Title: Lipid profile of kidney from female and male F344 rats across 8 weeks of treadmill endurance training

Adult F344 rats of both sexes ran on a treadmill five days a week for 1, 2, 4 or 8 weeks. The protocol was progressive and aimed at about 70% of maximal oxygen uptake. Sedentary controls were placed on a stationary treadmill on the same schedule, and kidneys were analysed by untargeted reversed-phase lipidomics in positive ion mode.

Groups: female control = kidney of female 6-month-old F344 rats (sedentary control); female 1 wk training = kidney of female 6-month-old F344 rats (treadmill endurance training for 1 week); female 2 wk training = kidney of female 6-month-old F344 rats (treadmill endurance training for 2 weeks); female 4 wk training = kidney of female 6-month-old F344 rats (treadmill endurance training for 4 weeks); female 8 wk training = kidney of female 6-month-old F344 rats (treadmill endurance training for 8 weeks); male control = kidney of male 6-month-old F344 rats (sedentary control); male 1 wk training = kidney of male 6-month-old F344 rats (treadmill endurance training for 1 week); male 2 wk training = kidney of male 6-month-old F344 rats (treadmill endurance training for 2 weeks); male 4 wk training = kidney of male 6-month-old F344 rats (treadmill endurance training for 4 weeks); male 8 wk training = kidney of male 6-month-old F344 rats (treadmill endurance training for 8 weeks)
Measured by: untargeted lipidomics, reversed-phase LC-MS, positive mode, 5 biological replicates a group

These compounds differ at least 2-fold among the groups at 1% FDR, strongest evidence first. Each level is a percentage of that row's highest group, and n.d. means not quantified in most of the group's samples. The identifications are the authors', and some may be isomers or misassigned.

name,female control,female 1 wk training,female 2 wk training,female 4 wk training,female 8 wk training,male control,male 1 wk training,male 2 wk training,male 4 wk training,male 8 wk training
LPC 26:0,24,19,22,23,14,83,100,85,84,51
PE O-16:1/16:0,16,12,15,18,14,85,100,84,73,87
PE O-38:6,77,64,100,63,65,12,19,14,10,11
CE 22:6,82,62,91,100,69,19,26,25,31,17
PC 46:5,36,24,32,32,37,77,100,89,83,85
PC 44:12,81,66,85,100,72,35,50,39,52,28
PE O-38:5,79,75,100,82,71,40,40,41,40,35
CAR 5:0,45,33,42,44,42,82,92,84,100,88
CE 20:5,100,48,70,100,88,23,27,26,42,22
Cer 18:1;O2/26:1,52,43,47,54,43,89,100,93,90,67
CE 18:1,97,77,99,100,72,37,39,37,39,38
SM 44:1;O2,44,43,47,47,37,82,100,81,91,67
PS 36:1,75,85,73,79,100,27,36,30,35,46
NAE 18:0,100,9,8,15,15,49,14,13,17,97
Carnitine,47,58,49,59,47,97,99,79,100,88
SM 44:2;O2,51,49,49,57,47,88,100,94,87,69
LPC 24:0,49,45,53,48,43,77,100,86,92,61
PE O-18:1/16:0,41,36,49,46,38,90,100,88,73,96
SM 43:1;O2,49,50,45,56,54,81,100,86,79,75
PC 40:0,49,45,57,58,38,66,100,82,75,47
SiE 20:4,87,54,71,100,64,42,43,38,44,25
CAR 2:0,57,60,52,57,48,99,86,83,100,82
SM 40:1;O3,67,83,100,86,69,52,73,65,53,43
CE 18:2,100,38,53,93,79,35,36,34,45,29
CAR 8:0,63,53,67,59,44,88,93,100,85,81
HexCer 42:1;O3,86,93,93,100,72,49,88,66,46,63
SHexCer 41:1;O3,77,100,95,90,65,48,89,69,47,56
CAR 6:0,59,42,52,51,49,100,83,88,100,78
HexCer 18:1;O2/23:0;O,85,93,100,93,81,49,89,65,46,49
CAR 20:4,47,40,49,37,30,71,100,56,66,68
CE 20:4,100,47,68,93,68,46,46,44,46,35
Coenzyme Q10,67,41,54,65,52,70,100,61,62,51
DG 18:0_22:6,95,77,100,99,76,59,78,66,71,46
CAR 4:0,70,49,57,61,51,100,83,70,87,83
DG 16:0_16:1,40,100,77,55,46,45,62,56,46,39
TG 14:0_16:0_16:0 or TG 12:0_16:0_18:0,75,92,88,70,100,74,91,54,82,44

The clearest pattern separates the sexes rather than the training stages: carnitine, short-chain acylcarnitines, the 43–44-carbon sphingomyelins, a very-long-chain ceramide and very-long-chain lysophosphatidylcholines are higher in male kidney, while cholesteryl esters and ether-linked PE O-38:6 are higher in female kidney. The sedentary controls were collected alongside the 8-week group, so the earlier training groups were sampled at different times from their controls. The sitosteryl ester likely reflects plant sterols from the diet.